## Human iPSC-derived retinal pigment epithelium: intact monolayer versus cells 12 h and 48 h after enzymatic dissociation [1-217 of 868]

Retinal pigment epithelium (RPE) derived from human induced pluripotent stem cells was grown as a mature, pigmented monolayer. Epithelial-to-mesenchymal transition (EMT) was induced by dissociating the monolayer into single cells with a proteolytic and collagenolytic enzyme mix, then replating the cells on Matrigel. Cells were collected 12 h and 48 h after replating and compared with undissociated monolayers. RPE-EMT is thought to contribute to retinal diseases such as proliferative vitreoretinopathy and age-related macular degeneration.

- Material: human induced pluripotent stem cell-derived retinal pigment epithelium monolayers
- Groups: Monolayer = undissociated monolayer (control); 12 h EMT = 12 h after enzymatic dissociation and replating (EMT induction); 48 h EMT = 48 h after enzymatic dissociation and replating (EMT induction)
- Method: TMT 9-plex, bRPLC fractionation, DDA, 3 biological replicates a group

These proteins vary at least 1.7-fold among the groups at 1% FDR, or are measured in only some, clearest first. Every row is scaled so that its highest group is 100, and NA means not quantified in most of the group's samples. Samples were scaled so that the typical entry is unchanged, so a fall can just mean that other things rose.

- RACGAP1 [Q9H0H5]; Monolayer = 16, 12 h EMT = 9, 48 h EMT = 100
- FOSL1 [P15407]; Monolayer = 10, 12 h EMT = 100, 48 h EMT = 32
- TRMT44 [Q8IYL2]; Monolayer = 54, 12 h EMT = 7, 48 h EMT = 100
- JUNB [P17275]; Monolayer = 14, 12 h EMT = 100, 48 h EMT = 46
- SPC25 [Q9HBM1]; Monolayer = 15, 12 h EMT = 12, 48 h EMT = 100
- TK1 [P04183]; Monolayer = 13, 12 h EMT = 17, 48 h EMT = 100
- FBLN5 [Q9UBX5]; Monolayer = 100, 12 h EMT = 15, 48 h EMT = 15
- FRMPD3 [Q5JV73]; Monolayer = 100, 12 h EMT = 10, 48 h EMT = 13
- KIF4A/KIF4B [O95239]; Monolayer = 15, 12 h EMT = 15, 48 h EMT = 100
- SYTL4 [Q96C24]; Monolayer = 58, 12 h EMT = 10, 48 h EMT = 100
- ANKRD26 [Q9UPS8]; Monolayer = 47, 12 h EMT = 10, 48 h EMT = 100
- FANCD2 [Q9BXW9]; Monolayer = 18, 12 h EMT = 20, 48 h EMT = 100
- CIP2A [Q8TCG1]; Monolayer = 19, 12 h EMT = 26, 48 h EMT = 100
- ELN [P15502]; Monolayer = 100, 12 h EMT = 18, 48 h EMT = 20
- TGFBI [Q15582]; Monolayer = 24, 12 h EMT = 20, 48 h EMT = 100
- NPNT [Q6UXI9]; Monolayer = 100, 12 h EMT = 20, 48 h EMT = 20
- FREM2 [Q5SZK8]; Monolayer = 100, 12 h EMT = 21, 48 h EMT = 19
- DHFR [P00374]; Monolayer = 21, 12 h EMT = 24, 48 h EMT = 100
- FBLN2 [P98095]; Monolayer = 100, 12 h EMT = 21, 48 h EMT = 28
- EFEMP2 [O95967]; Monolayer = 100, 12 h EMT = 21, 48 h EMT = 27
- PXYLP1 [Q8TE99]; Monolayer = 100, 12 h EMT = 15, 48 h EMT = 17
- DLGAP5 [Q15398]; Monolayer = 20, 12 h EMT = 22, 48 h EMT = 100
- SLC1A5 [Q15758]; Monolayer = 20, 12 h EMT = 73, 48 h EMT = 100
- TRIP13 [Q15645]; Monolayer = 21, 12 h EMT = 25, 48 h EMT = 100
- EFEMP1 [Q12805]; Monolayer = 100, 12 h EMT = 22, 48 h EMT = 22
- MCM4 [P33991]; Monolayer = 22, 12 h EMT = 34, 48 h EMT = 100
- SERPINE3 [A8MV23]; Monolayer = 100, 12 h EMT = 26, 48 h EMT = 22
- SNED1 [Q8TER0]; Monolayer = 100, 12 h EMT = 21, 48 h EMT = 20
- PRIM2 [P49643]; Monolayer = 22, 12 h EMT = 26, 48 h EMT = 100
- CLU [P10909]; Monolayer = 100, 12 h EMT = 22, 48 h EMT = 27
- ANGPTL7 [O43827]; Monolayer = 27, 12 h EMT = 21, 48 h EMT = 100
- TGFBR2 [P37173]; Monolayer = 63, 12 h EMT = 18, 48 h EMT = 100
- TOP2A [P11388]; Monolayer = 23, 12 h EMT = 25, 48 h EMT = 100
- KIF20B [Q96Q89]; Monolayer = 46, 12 h EMT = 15, 48 h EMT = 100
- CEP290 [O15078]; Monolayer = 36, 12 h EMT = 19, 48 h EMT = 100
- IGFBP5 [P24593]; Monolayer = 100, 12 h EMT = 21, 48 h EMT = 27
- WFIKKN2 [Q8TEU8]; Monolayer = 100, 12 h EMT = 30, 48 h EMT = 20
- PBK [Q96KB5]; Monolayer = 25, 12 h EMT = 23, 48 h EMT = 100
- CDK1 [P06493]; Monolayer = 26, 12 h EMT = 25, 48 h EMT = 100
- GFRA2 [O00451]; Monolayer = 100, 12 h EMT = 27, 48 h EMT = 17
- PLD5 [Q8N7P1]; Monolayer = 100, 12 h EMT = 43, 48 h EMT = 25
- MOG [Q16653]; Monolayer = 100, 12 h EMT = 28, 48 h EMT = 19
- CSPG5 [O95196]; Monolayer = 100, 12 h EMT = 27, 48 h EMT = 24
- UBE2C [O00762]; Monolayer = 25, 12 h EMT = 29, 48 h EMT = 100
- LAMA1 [P25391]; Monolayer = 24, 12 h EMT = 100, 48 h EMT = 53
- ERRFI1 [Q9UJM3]; Monolayer = 24, 12 h EMT = 100, 48 h EMT = 29
- LTBP1 [Q14766]; Monolayer = 100, 12 h EMT = 26, 48 h EMT = 30
- MCM6 [Q14566]; Monolayer = 26, 12 h EMT = 37, 48 h EMT = 100
- SMOC2 [Q9H3U7]; Monolayer = 100, 12 h EMT = 24, 48 h EMT = 24
- MICAL2 [O94851]; Monolayer = 21, 12 h EMT = 100, 48 h EMT = 77
- TACC3 [Q9Y6A5]; Monolayer = 35, 12 h EMT = 26, 48 h EMT = 100
- TFPI2 [P48307]; Monolayer = 100, 12 h EMT = 25, 48 h EMT = 28
- CASP8AP2 [Q9UKL3]; Monolayer = 38, 12 h EMT = 23, 48 h EMT = 100
- SOX9 [P48436]; Monolayer = 100, 12 h EMT = 22, 48 h EMT = 29
- LIPG [Q9Y5X9]; Monolayer = 100, 12 h EMT = 27, 48 h EMT = 33
- IQGAP3 [Q86VI3]; Monolayer = 29, 12 h EMT = 24, 48 h EMT = 100
- HKDC1 [Q2TB90]; Monolayer = 27, 12 h EMT = 100, 48 h EMT = 34
- PLAU [P00749]; Monolayer = 24, 12 h EMT = 85, 48 h EMT = 100
- SHCBP1 [Q8NEM2]; Monolayer = 23, 12 h EMT = 27, 48 h EMT = 100
- SMC2 [O95347]; Monolayer = 27, 12 h EMT = 30, 48 h EMT = 100
- CHAF1A [Q13111]; Monolayer = 24, 12 h EMT = 49, 48 h EMT = 100
- ADAMTSL3 [P82987]; Monolayer = 100, 12 h EMT = 28, 48 h EMT = 30
- SCUBE3 [Q8IX30]; Monolayer = 100, 12 h EMT = 20, 48 h EMT = 25
- MCM5 [P33992]; Monolayer = 28, 12 h EMT = 38, 48 h EMT = 100
- SFRP5 [Q5T4F7]; Monolayer = 100, 12 h EMT = 28, 48 h EMT = 30
- NOG [Q13253]; Monolayer = 100, 12 h EMT = 29, 48 h EMT = 29
- TIMP3 [P35625]; Monolayer = 100, 12 h EMT = 30, 48 h EMT = 28
- MCM3 [P25205]; Monolayer = 28, 12 h EMT = 37, 48 h EMT = 100
- MCM7 [P33993]; Monolayer = 29, 12 h EMT = 38, 48 h EMT = 100
- SOSTDC1 [Q6X4U4]; Monolayer = 100, 12 h EMT = 29, 48 h EMT = 34
- CKS1B [P61024]; Monolayer = 28, 12 h EMT = 32, 48 h EMT = 100
- SLC6A13 [Q9NSD5]; Monolayer = 100, 12 h EMT = 42, 48 h EMT = 25
- ITIH5 [Q86UX2]; Monolayer = 100, 12 h EMT = 29, 48 h EMT = 35
- UAP1 [Q16222]; Monolayer = 29, 12 h EMT = 95, 48 h EMT = 100
- MKI67 [P46013]; Monolayer = 31, 12 h EMT = 30, 48 h EMT = 100
- ANGPTL2 [Q9UKU9]; Monolayer = 100, 12 h EMT = 30, 48 h EMT = 31
- WDHD1 [O75717]; Monolayer = 30, 12 h EMT = 37, 48 h EMT = 100
- SMC4 [Q9NTJ3]; Monolayer = 30, 12 h EMT = 32, 48 h EMT = 100
- APOE [P02649]; Monolayer = 100, 12 h EMT = 30, 48 h EMT = 37
- GAS1 [P54826]; Monolayer = 100, 12 h EMT = 27, 48 h EMT = 36
- KIF23 [Q02241]; Monolayer = 27, 12 h EMT = 33, 48 h EMT = 100
- RAB3B [P20337]; Monolayer = 29, 12 h EMT = 44, 48 h EMT = 100
- SCN2B [O60939]; Monolayer = 100, 12 h EMT = 47, 48 h EMT = 30
- TUFT1 [Q9NNX1]; Monolayer = 27, 12 h EMT = 100, 48 h EMT = 65
- VSIR [Q9H7M9]; Monolayer = 23, 12 h EMT = 43, 48 h EMT = 100
- CLDN10 [P78369]; Monolayer = 100, 12 h EMT = 27, 48 h EMT = 36
- SLC4A7 [Q9Y6M7]; Monolayer = 30, 12 h EMT = 100, 48 h EMT = 67
- PLTP [P55058]; Monolayer = 100, 12 h EMT = 30, 48 h EMT = 37
- BUB1B [O60566]; Monolayer = 33, 12 h EMT = 28, 48 h EMT = 100
- PRELP [P51888]; Monolayer = 100, 12 h EMT = 31, 48 h EMT = 33
- FRZB [Q92765]; Monolayer = 100, 12 h EMT = 33, 48 h EMT = 31
- ZNF804B [A4D1E1]; Monolayer = 25, 12 h EMT = 30, 48 h EMT = 100
- KPNA2 [P52292]; Monolayer = 31, 12 h EMT = 56, 48 h EMT = 100
- CCDC144A/CCDC144NL/CCDC144BP/… [A2RUR9]; Monolayer = 57, 12 h EMT = 27, 48 h EMT = 100
- CXCL12 [P48061]; Monolayer = 100, 12 h EMT = 30, 48 h EMT = 38
- FBN1 [P35555]; Monolayer = 100, 12 h EMT = 28, 48 h EMT = 32
- PDGFC [Q9NRA1]; Monolayer = 100, 12 h EMT = 32, 48 h EMT = 40
- RNASE4 [P34096]; Monolayer = 100, 12 h EMT = 29, 48 h EMT = 30
- DKK1 [O94907]; Monolayer = 32, 12 h EMT = 100, 48 h EMT = 90
- PDCD4 [Q53EL6]; Monolayer = 98, 12 h EMT = 33, 48 h EMT = 100
- NCAPD2 [Q15021]; Monolayer = 41, 12 h EMT = 32, 48 h EMT = 100
- SLC23A2 [Q9UGH3]; Monolayer = 100, 12 h EMT = 32, 48 h EMT = 29
- CPA4 [Q9UI42]; Monolayer = 32, 12 h EMT = 45, 48 h EMT = 100
- PCOLCE2 [Q9UKZ9]; Monolayer = 100, 12 h EMT = 33, 48 h EMT = 34
- CPXM2 [Q8N436]; Monolayer = 100, 12 h EMT = 33, 48 h EMT = 36
- ANXA1 [P04083]; Monolayer = 31, 12 h EMT = 63, 48 h EMT = 100
- PTN [P21246]; Monolayer = 100, 12 h EMT = 29, 48 h EMT = 35
- FDFT1 [P37268]; Monolayer = 34, 12 h EMT = 35, 48 h EMT = 100
- CPZ [Q66K79]; Monolayer = 100, 12 h EMT = 34, 48 h EMT = 35
- IL18 [Q14116]; Monolayer = 33, 12 h EMT = 41, 48 h EMT = 100
- CRISPLD1 [Q9H336]; Monolayer = 100, 12 h EMT = 31, 48 h EMT = 35
- HTRA1 [Q92743]; Monolayer = 100, 12 h EMT = 33, 48 h EMT = 40
- DAPL1 [A0PJW8]; Monolayer = 100, 12 h EMT = 30, 48 h EMT = 59
- ARHGAP42 [A6NI28]; Monolayer = 64, 12 h EMT = 21, 48 h EMT = 100
- CRABP2 [P29373]; Monolayer = 34, 12 h EMT = 40, 48 h EMT = 100
- FBN2 [P35556]; Monolayer = 100, 12 h EMT = 29, 48 h EMT = 34
- RBPJ [Q06330]; Monolayer = 53, 12 h EMT = 29, 48 h EMT = 100
- PCNA [P12004]; Monolayer = 34, 12 h EMT = 42, 48 h EMT = 100
- LAYN [Q6UX15]; Monolayer = 33, 12 h EMT = 64, 48 h EMT = 100
- PTGDS [P41222]; Monolayer = 100, 12 h EMT = 42, 48 h EMT = 28
- ADAMTSL4 [Q6UY14]; Monolayer = 100, 12 h EMT = 28, 48 h EMT = 36
- CAV1 [Q03135]; Monolayer = 34, 12 h EMT = 42, 48 h EMT = 100
- SLC39A12 [Q504Y0]; Monolayer = 100, 12 h EMT = 43, 48 h EMT = 30
- KIF15 [Q9NS87]; Monolayer = 29, 12 h EMT = 29, 48 h EMT = 100
- C4B [P0C0L5]; Monolayer = 100, 12 h EMT = 43, 48 h EMT = 32
- DDX21 [Q9NR30]; Monolayer = 34, 12 h EMT = 100, 48 h EMT = 75
- TAGLN2 [P37802]; Monolayer = 34, 12 h EMT = 68, 48 h EMT = 100
- IL13RA2 [Q14627]; Monolayer = 35, 12 h EMT = 100, 48 h EMT = 99
- SRPX [P78539]; Monolayer = 100, 12 h EMT = 33, 48 h EMT = 53
- GFP123; Monolayer = 34, 12 h EMT = 100, 48 h EMT = 62
- OTX2 [P32243]; Monolayer = 100, 12 h EMT = 34, 48 h EMT = 56
- SULF1 [Q8IWU6]; Monolayer = 100, 12 h EMT = 32, 48 h EMT = 35
- CLSTN1 [O94985]; Monolayer = 100, 12 h EMT = 31, 48 h EMT = 72
- BMP7/BMP5 [P18075]; Monolayer = 100, 12 h EMT = 37, 48 h EMT = 33
- COL18A1 [P39060]; Monolayer = 100, 12 h EMT = 35, 48 h EMT = 44
- RRM1 [P23921]; Monolayer = 36, 12 h EMT = 38, 48 h EMT = 100
- CLTRN [Q9HBJ8]; Monolayer = 100, 12 h EMT = 43, 48 h EMT = 32
- MFAP2 [P55001]; Monolayer = 100, 12 h EMT = 36, 48 h EMT = 39
- PTK2B [Q14289]; Monolayer = 100, 12 h EMT = 48, 48 h EMT = 35
- CIT [O14578]; Monolayer = 36, 12 h EMT = 35, 48 h EMT = 100
- F13A1 [P00488]; Monolayer = 28, 12 h EMT = 100, 48 h EMT = 61
- POLA2 [Q14181]; Monolayer = 36, 12 h EMT = 40, 48 h EMT = 100
- TBC1D2 [Q9BYX2]; Monolayer = 35, 12 h EMT = 61, 48 h EMT = 100
- HMMR [O75330]; Monolayer = 31, 12 h EMT = 28, 48 h EMT = 100
- MRPL42 [Q9Y6G3]; Monolayer = 100, 12 h EMT = 24, 48 h EMT = 31
- POLE4 [Q9NR33]; Monolayer = 33, 12 h EMT = 70, 48 h EMT = 100
- MFAP4 [P55083]; Monolayer = 100, 12 h EMT = 37, 48 h EMT = 38
- ATP2B2 [Q01814]; Monolayer = 100, 12 h EMT = 58, 48 h EMT = 36
- CNTRL [Q7Z7A1]; Monolayer = 82, 12 h EMT = 30, 48 h EMT = 100
- EMILIN3 [Q9NT22]; Monolayer = 100, 12 h EMT = 33, 48 h EMT = 35
- NDC80 [O14777]; Monolayer = 33, 12 h EMT = 33, 48 h EMT = 100
- DHCR24 [Q15392]; Monolayer = 37, 12 h EMT = 40, 48 h EMT = 100
- LTBP4 [Q8N2S1]; Monolayer = 100, 12 h EMT = 30, 48 h EMT = 42
- NCAPH [Q15003]; Monolayer = 39, 12 h EMT = 37, 48 h EMT = 100
- SERPINF1 [P36955]; Monolayer = 100, 12 h EMT = 37, 48 h EMT = 36
- SEMA4D [Q92854]; Monolayer = 100, 12 h EMT = 28, 48 h EMT = 60
- SPATA31D1 [Q6ZQQ2]; Monolayer = 51, 12 h EMT = 31, 48 h EMT = 100
- SEMA3D [O95025]; Monolayer = 100, 12 h EMT = 36, 48 h EMT = 73
- RRM2 [P31350]; Monolayer = 36, 12 h EMT = 37, 48 h EMT = 100
- MMP2 [P08253]; Monolayer = 100, 12 h EMT = 31, 48 h EMT = 63
- HMGCR [P04035]; Monolayer = 37, 12 h EMT = 60, 48 h EMT = 100
- ANLN [Q9NQW6]; Monolayer = 37, 12 h EMT = 39, 48 h EMT = 100
- SCN10A [Q9Y5Y9]; Monolayer = 58, 12 h EMT = 28, 48 h EMT = 100
- SDC3 [O75056]; Monolayer = 100, 12 h EMT = 35, 48 h EMT = 53
- UPP1 [Q16831]; Monolayer = 37, 12 h EMT = 66, 48 h EMT = 100
- PRIM1 [P49642]; Monolayer = 37, 12 h EMT = 40, 48 h EMT = 100
- BEST1 [O76090]; Monolayer = 100, 12 h EMT = 48, 48 h EMT = 35
- NID2 [Q14112]; Monolayer = 100, 12 h EMT = 39, 48 h EMT = 38
- CCN1 [O00622]; Monolayer = 34, 12 h EMT = 100, 48 h EMT = 85
- SEMA3F [Q13275]; Monolayer = 100, 12 h EMT = 36, 48 h EMT = 51
- HAT1 [O14929]; Monolayer = 37, 12 h EMT = 65, 48 h EMT = 100
- MAD2L1 [Q13257]; Monolayer = 38, 12 h EMT = 43, 48 h EMT = 100
- TYR [P14679]; Monolayer = 100, 12 h EMT = 64, 48 h EMT = 37
- LTBP3 [Q9NS15]; Monolayer = 100, 12 h EMT = 37, 48 h EMT = 60
- TMSB10 [P63313]; Monolayer = 33, 12 h EMT = 24, 48 h EMT = 100
- PROCR [Q9UNN8]; Monolayer = 35, 12 h EMT = 25, 48 h EMT = 100
- MAFF [Q9ULX9]; Monolayer = 31, 12 h EMT = 100, 48 h EMT = 49
- VGF [O15240]; Monolayer = 32, 12 h EMT = 92, 48 h EMT = 100
- HMGB2 [P26583]; Monolayer = 39, 12 h EMT = 41, 48 h EMT = 100
- WNT5A [P41221]; Monolayer = 100, 12 h EMT = 37, 48 h EMT = 47
- CDH1 [P12830]; Monolayer = 100, 12 h EMT = 38, 48 h EMT = 43
- MATN2 [O00339]; Monolayer = 100, 12 h EMT = 37, 48 h EMT = 69
- CEP55 [Q53EZ4]; Monolayer = 37, 12 h EMT = 38, 48 h EMT = 100
- C1S [P09871]; Monolayer = 100, 12 h EMT = 38, 48 h EMT = 51
- NCAM2 [O15394]; Monolayer = 100, 12 h EMT = 46, 48 h EMT = 38
- CYP51A1 [Q16850]; Monolayer = 38, 12 h EMT = 61, 48 h EMT = 100
- MCM2 [P49736]; Monolayer = 38, 12 h EMT = 51, 48 h EMT = 100
- PODNL1 [Q6PEZ8]; Monolayer = 100, 12 h EMT = 36, 48 h EMT = 39
- JUN [P05412]; Monolayer = 38, 12 h EMT = 100, 48 h EMT = 59
- CORO1A [P31146]; Monolayer = 39, 12 h EMT = 52, 48 h EMT = 100
- SESN3 [P58005]; Monolayer = 100, 12 h EMT = 38, 48 h EMT = 57
- FSIP2 [Q5CZC0]; Monolayer = 53, 12 h EMT = 30, 48 h EMT = 100
- LTBP2 [Q14767]; Monolayer = 100, 12 h EMT = 39, 48 h EMT = 46
- LRRC4B/LRRC4C [Q9NT99]; Monolayer = 100, 12 h EMT = 38, 48 h EMT = 53
- SOX10 [P56693]; Monolayer = 100, 12 h EMT = 37, 48 h EMT = 51
- ITGB8 [P26012]; Monolayer = 100, 12 h EMT = 53, 48 h EMT = 39
- GPM6A [P51674]; Monolayer = 100, 12 h EMT = 47, 48 h EMT = 39
- CTSD [P07339]; Monolayer = 100, 12 h EMT = 58, 48 h EMT = 39
- FAM83G [A6ND36]; Monolayer = 39, 12 h EMT = 100, 48 h EMT = 69
- COL8A1 [P27658]; Monolayer = 100, 12 h EMT = 46, 48 h EMT = 39
- EPHA2 [P29317]; Monolayer = 39, 12 h EMT = 100, 48 h EMT = 79
- GLRX3 [O76003]; Monolayer = 39, 12 h EMT = 66, 48 h EMT = 100
- BMP2 [P12643]; Monolayer = 100, 12 h EMT = 41, 48 h EMT = 33
- RND3 [P61587]; Monolayer = 34, 12 h EMT = 100, 48 h EMT = 80
- CNMD [O75829]; Monolayer = 100, 12 h EMT = 30, 48 h EMT = 31
- TMEM59 [Q9BXS4]; Monolayer = 100, 12 h EMT = 35, 48 h EMT = 37
- PLXNB3 [Q9ULL4]; Monolayer = 100, 12 h EMT = 39, 48 h EMT = 49
- SOX6 [P35712]; Monolayer = 100, 12 h EMT = 40, 48 h EMT = 45
- TYMS [P04818]; Monolayer = 35, 12 h EMT = 48, 48 h EMT = 100
- GNB3 [P16520]; Monolayer = 100, 12 h EMT = 66, 48 h EMT = 38
- ACSL4 [O60488]; Monolayer = 39, 12 h EMT = 77, 48 h EMT = 100
- DNAH17 [Q9UFH2]; Monolayer = 81, 12 h EMT = 34, 48 h EMT = 100
- BRSK2 [Q8IWQ3]; Monolayer = 61, 12 h EMT = 33, 48 h EMT = 100
- NCAPG [Q9BPX3]; Monolayer = 38, 12 h EMT = 51, 48 h EMT = 100
- PADI2 [Q9Y2J8]; Monolayer = 100, 12 h EMT = 54, 48 h EMT = 39
- TNNT3 [P45378]; Monolayer = 100, 12 h EMT = 34, 48 h EMT = 30
- CNTN1 [Q12860]; Monolayer = 100, 12 h EMT = 44, 48 h EMT = 40

Extracellular matrix and basement membrane proteins such as fibulin-5, fibulin-2, EFEMP1, elastin and nephronectin, along with the secreted chaperone clusterin, are highest in the intact monolayer, which had months to lay down its own matrix; replated cells had not. The AP-1 factors FOSL1 and JUNB peak at 12 h, fitting an early response to detachment. By 48 h, DNA replication and mitosis proteins (PCNA, MCM4, TK1, DHFR, RACGAP1, KIF4A) and the TGF-beta–induced protein TGFBI are highest, consistent with cells re-entering the cell cycle as they take on a mesenchymal phenotype.